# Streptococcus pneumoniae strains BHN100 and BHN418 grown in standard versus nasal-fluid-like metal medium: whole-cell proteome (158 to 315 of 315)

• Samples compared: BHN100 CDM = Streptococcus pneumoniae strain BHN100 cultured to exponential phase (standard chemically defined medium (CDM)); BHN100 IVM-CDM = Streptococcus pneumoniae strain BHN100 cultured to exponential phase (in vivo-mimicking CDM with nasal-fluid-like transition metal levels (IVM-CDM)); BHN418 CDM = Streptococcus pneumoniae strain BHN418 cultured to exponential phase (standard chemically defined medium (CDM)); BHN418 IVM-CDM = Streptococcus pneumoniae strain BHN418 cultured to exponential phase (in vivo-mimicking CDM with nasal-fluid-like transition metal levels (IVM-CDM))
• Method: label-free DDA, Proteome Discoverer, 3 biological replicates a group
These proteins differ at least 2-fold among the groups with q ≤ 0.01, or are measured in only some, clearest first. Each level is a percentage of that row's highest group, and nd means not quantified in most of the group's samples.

id	accession	protein_name	BHN100 CDM	BHN100 IVM-CDM	BHN418 CDM	BHN418 IVM-CDM
sp_x1750	sp_x1750	anotationx1750	68	30	100	48
SP_1004	sp_1004	Pneumococcal histidine triad protein E	28	66	68	100
SP_1164	sp_1164	acetoin dehydrogenase, E1 component subunit alpha	100	56	58	30
SP_1840	sp_1840	ABC transporter ATP-binding protein/permease	49	43	94	100
SP_0158	Q97T03	Putative NrdI-like protein	54	34	100	69
SP_2239	sp_2239	serine protease	73	39	100	40
SP_1464	sp_1464	acetyltransferase	100	84	46	35
SP_0913	sp_0913	ABC transporter permease	100	85	37	27
tyrS	Q97NE3	Tyrosine--tRNA ligase	52	44	100	79
SP_0097	sp_0097	conserved_domain_protein	48	35	100	43
sp_1284	sp_1284	hypothetical protein	74	56	100	47
ndk	P65536	Nucleoside diphosphate kinase	69	40	100	67
SP_0867	sp_0867	ABC transporter ATP-binding protein	100	43	87	41
SP_1989	sp_1989	transcriptional regulator PlcR	100	52	20	13
sulD	P22291	Bifunctional folate synthesis protein	55	32	100	58
folD	Q97RI9	Bifunctional protein FolD	42	57	86	100
SP_1161	sp_1161	acetoin dehydrogenase complex, E3 component, dihydrolipoamide dehydrogenase	100	62	66	38
SP_0754	sp_0754	acetoin utilization protein AcuB	64	44	100	75
SP_0871	sp_0871	intein-containing protein	97	46	100	50
SP_0267	sp_0267	Oxidoreductase	100	62	100	35
sp_1983	sp_1983	ribulose-phosphate 3-epimerase	100	86	54	39
fmt	Q97PA6	Methionyl-tRNA formyltransferase	93	53	100	48
zwf	O54537	Glucose-6-phosphate 1-dehydrogenase	100	58	68	42
SP_1017	P67530	Probable tautomerase SP_1017	61	42	100	57
SP_0159	sp_0159	Nramp family metal ion transporter	100	46	78	40
SP_2156	sp_2156	SPFH_domain/Band_7_family	100	58	91	48
sp_0446	sp_0446	acetolactate synthase 3 regulatory subunit (EC:2.2.1.6)	72	100	41	67
gtfA	A0A0H2URG7	UDP-N-acetylglucosamine--peptide N-acetylglucosaminyltransferase GtfA subunit	29	32	96	100
SP_1855	sp_1855	zinc-containing alcohol dehydrogenase	56	39	99	100
carB	Q97QE4	Carbamoyl phosphate synthase large chain	47	86	49	100
SP_0787	sp_0787	ABC transporter, permease protein	95	100	40	52
SP_0655	sp_0655	sodium/hydrogen exchanger family protein	43	22	80	100
tmcAL	Q97P99	tRNA(Met) cytidine acetate ligase	43	22	100	42
SP_0662	sp_0662	sensor histidine kinase	37	40	100	95
SP_1473	Q97PW7	UPF0291 protein SP_1473	75	100	40	40
SP_1634	sp_1634	Lipase	82	29	100	46
sp_0202	sp_0202	anaerobic ribonucleoside triphosphate reductase (EC:1.17.4.2)	59	48	100	50
ilvD	P65159	Dihydroxy-acid dehydratase	46	87	56	100
sp_0916	sp_0916	lysine decarboxylase	39	47	65	100
SP_2054	sp_2054	DNA binding protein	73	35	100	56
SP_2063	sp_2063	LysM domain-containing protein	22	44	100	66
guaC	Q97QG5	GMP reductase	46	43	100	71
sp_1861	sp_1861	choline transporter	100	82	59	44
carA	P63733	Carbamoyl phosphate synthase small chain	40	85	55	100
SP_1674	sp_1674	phosphosugar-binding transcriptional regulator	100	71	54	42
sp_0006	sp_0006	transcription-repair coupling factor	43	79	82	100
SP_0010	sp_0010	Conserved domain protein	100	75	31	32
sp_1269	sp_1269	choline kinase	90	100	47	62
SP_2000	sp_2000	DNA-binding response regulator	100	24	nd	nd
SP_1478	sp_1478	aldo/keto reductase	100	80	65	50
sp_1370	sp_1370	shikimate kinase	52	44	100	99
sp_0117	sp_0117	surface protein A	43	100	52	36
SP_0024	sp_0024	carbonic anhydrase	100	85	52	36
SP_0083	sp_0083	DNA-binding response regulator	97	37	100	70
SP_0868	sp_0868	FeS assembly protein SufD	93	45	100	53
cpsC	Q97SJ6	Capsular polysaccharide biosynthesis protein CpsC	75	100	46	68
dapH	Q97NE6	2,3,4,5-tetrahydropyridine-2,6-dicarboxylate N-acetyltransferase	98	56	100	47
sp_0046	sp_0046	amidophosphoribosyltransferase (EC:2.4.2.14)	47	74	65	100
spuA	A0A0H2UNG0	Pullulanase A	41	68	59	100
sp_0445	sp_0445	acetolactate synthase catalytic subunit (EC:2.2.1.6)	71	100	47	75
SP_0338	sp_0338	ATP-dependent Clp protease ATP-binding subunit	100	30	39	25
sp_0835	sp_0835	purine nucleoside phosphorylase	37	52	86	100
sp_1260	sp_1260	copper homeostasis protein CutC	43	37	100	72
sp_0603	sp_0603	DNA-binding response regulator VncR	100	44	39	27
SP_1482	sp_1482	Gfo/Idh/MocA family oxidoreductase	57	42	100	74
SP_0075	sp_0075	phosphorylase Pnp/Udp family protein	100	43	100	37
SP_0731	sp_0731	Conserved domain protein	100	49	69	34
SP_0184	sp_0184	Uncharacterized protein	45	52	100	96
SP_1501	sp_1501	amino acid ABC transporter ATP-binding protein	100	63	99	45
SP_0008	sp_0008	Cell division protein DivIC (FtsB)	20	59	27	100
SP_1402	sp_1402	NOL1/NOP2/sun family protein	94	100	46	61
SP_2073	sp_2073	ABC transporter ATP-binding protein/permease	100	54	92	49
SP_0198	sp_0198	putatives Lipocalin	91	58	100	37
SP_1838	sp_1838	glycosyl transferase family protein	39	53	73	100
xpt	Q97P00	Xanthine phosphoribosyltransferase	46	66	66	100
sp_0920	sp_0920	carboxynorspermidine decarboxylase	36	51	65	100
sp_1711	sp_1711	primosomal protein DnaI	53	48	100	78
pth	Q97TD1	Peptidyl-tRNA hydrolase	46	45	100	72
anotationx21	sp_x21	namex21	34	100	nd	nd
SP_1246	sp_1246	Cof family protein	41	56	65	100
aliB	P0A4G0	Oligopeptide-binding protein AliB	45	100	70	75
sp_1561	sp_1561	hypothetical protein	100	66	58	47
pepX	Q97RC8	Xaa-Pro dipeptidyl-peptidase	100	74	59	50
msrAB2	P65443	Peptide methionine sulfoxide reductase MsrA/MsrB 2	47	100	77	78
groES	Q97NV3	Co-chaperonin GroES	65	48	100	69
pcsB	A0A0H2US70	Peptidoglycan hydrolase PcsB	61	100	45	75
SP_0247	sp_0247	transcriptional regulator	100	62	61	48
sp_2010	sp_2010	penicillin-binding protein 2A	48	76	57	100
malD	P0A4N3	Maltodextrin transport system permease protein MalD	67	38	100	89
SP_1683	sp_1683	sugar ABC transporter substrate-binding protein	72	100	45	66
lgt	Q97Q19	Phosphatidylglycerol--prolipoprotein diacylglyceryl transferase	100	66	40	42
SP_1588	sp_1588	pyridine nucleotide-disulfide oxidoreductase	100	61	66	48
SP_2224	sp_2224	M16 family peptidase	100	95	58	37
SP_0661	sp_0661	DNA-binding response regulator	51	44	100	71
sp_1499	sp_1499	bacterocin transport accessory protein	96	46	100	51
SP_1357	sp_1357	ABC transporter ATP-binding protein/permease	65	33	100	80
dapB	P63895	4-hydroxy-tetrahydrodipicolinate reductase	100	76	58	46
sp_0053	sp_0053	phosphoribosylaminoimidazole carboxylase catalytic subunit	48	66	77	100
sp_0802	sp_0802	bifunctional ATP-dependent DNA helicase/DNA polymerase III subunit epsilon	100	91	51	41
sp_1286	sp_1286	uracil permease	37	65	55	100
sp_2103	sp_2103	rRNA (guanine-N1-)-methyltransferase	43	61	74	100
glyA	A0A0H2URH7	Glycosyltransferase GlyA	93	100	48	30
sp_1458	sp_1458	thioredoxin reductase	100	58	82	47
SP_1226	sp_1226	sensory box sensor histidine kinase	47	75	77	100
SP_0801	sp_0801	Peptidase, U32 family	54	100	45	79
SP_1545	sp_1545	Cell wall elongation regulator TseB-like domain-containing protein	40	100	37	95
pvaA	Q9AHT6	Pneumococcal vaccine antigen A	29	58	28	100
SP_0866	sp_0866	DUF3272 domain-containing protein	46	76	30	100
SP_1022	sp_1022	Sua5/YciO/YrdC family protein	43	41	89	100
SP_2023	sp_2023	PTS system transporter subunit IIB	48	46	100	57
SP_1998	sp_1998	L-asparaginase	100	77	49	45
SP_1654	sp_1654	Uncharacterized protein	100	63	27	nd
SP_0521	sp_0521	HIT family protein	100	69	86	49
SP_1909	sp_1909	short chain dehydrogenase/reductase family oxidoreductase	51	45	94	100
sp_0066	sp_0066	aldose 1-epimerase	100	87	44	39
sp_1382	sp_1382	alpha-amylase (EC:3.2.1.1)	35	32	75	100
sp_1724	sp_1724	sucrose-6-phosphate hydrolase	32	49	92	100
SP_0912	sp_0912	ABC transporter ATP-binding protein	100	60	83	38
SP_1245	sp_1245	Cof family protein	100	100	48	60
pdxT	Q97PX3	Pyridoxal 5'-phosphate synthase subunit PdxT	34	100	85	38
SP_1646	sp_1646	metallo-beta-lactamase superfamily protein	100	45	86	38
SP_2067	sp_2067	glutamate--cysteine ligase	49	58	100	77
SP_1344	sp_1344	Protein kinase domain-containing protein	100	76	69	29
SP_1082	sp_1082	acetyltransferase	100	76	39	49
SP_2064	sp_2064	HAD superfamily hydrolase	100	66	77	47
SP_1862	sp_1862	SnoaL-like domain-containing protein	97	100	66	40
SP_1560	sp_1560	Lipoprotein	100	91	50	58
pseudogene	sp_0086	namex89	65	96	47	100
rpmG3	P61360	Large ribosomal subunit protein bL33C	49	100	65	98
malA	P59203	Maltodextrose utilization protein MalA	78	100	48	61
SP_0729	sp_0729	cation transporter E1-E2 family ATPase	69	100	47	43
lacA	Q97QL0	Galactose-6-phosphate isomerase subunit LacA	46	46	98	100
sp_0054	sp_0054	phosphoribosylaminoimidazole carboxylase ATPase subunit (EC:4.1.1.21)	47	75	53	100
SP_1230	sp_1230	phosphopantothenate--cysteine ligase	58	90	47	100
SP_1162	sp_1162	dihydrolipoamide acetyltransferase	100	49	78	53
SP_2191	sp_2191	Isoprenylcysteine carboxyl methyltransferase (ICMT) family protein	62	45	100	85
sp_0020	sp_0020	cytidine/deoxycytidylate deaminase	100	72	59	46
sp_1386	sp_1386	spermidine/putrescine ABC transporter spermidine/putrescine-binding protein	71	90	31	100
rpsQ	P0A4B3	Small ribosomal subunit protein uS17	49	100	75	86
SP_1358	sp_1358	ABC transporter ATP-binding protein/permease	33	44	90	100
yidC2	Q97NI6	Membrane protein insertase YidC 2	43	100	52	69
whiA	Q97PN9	Probable cell division protein WhiA	36	100	34	85
rnpA	Q97NI5	Ribonuclease P protein component	100	98	57	50
SP_1410	sp_1410	Exported hydrophilic protein	60	50	100	78
SP_0523	sp_0523	ABC transporter permease	60	46	77	100
SP_1097	sp_1097	RelA/SpoT domain-containing protein	49	69	69	100
SP_1111	sp_1111	DUF2179 domain-containing protein	100	35	90	35
SP_0571	sp_0571	cell filamentation protein Fic-like protein	62	48	100	89
sp_1072	sp_1072	DNA primase	95	100	52	45
SP_0061	sp_0061	PTS system transporter subunit IIB	40	nd	100	65
SP_0804	sp_0804	4-methyl-5(b-hydroxyethyl)-thiazole monophosphate biosynthesis protein	69	49	100	65
SP_2127	sp_2127	transketolase, C-terminal subunit	76	100	52	39
rexA	Q97QP9	Exonuclease/helicase subunit RexA	71	100	49	93
SP_1974	sp_1974	acylphosphatase	100	63	48	41
SP_0974	sp_0974	preprotein translocase subunit SecG	100	43	65	68
metAA	Q97PM9	Homoserine O-acetyltransferase	75	100	44	93
sp_1021	sp_1021	HemK protein	49	60	75	100
SP_2145	sp_2145	cell wall antigen	66	48	100	55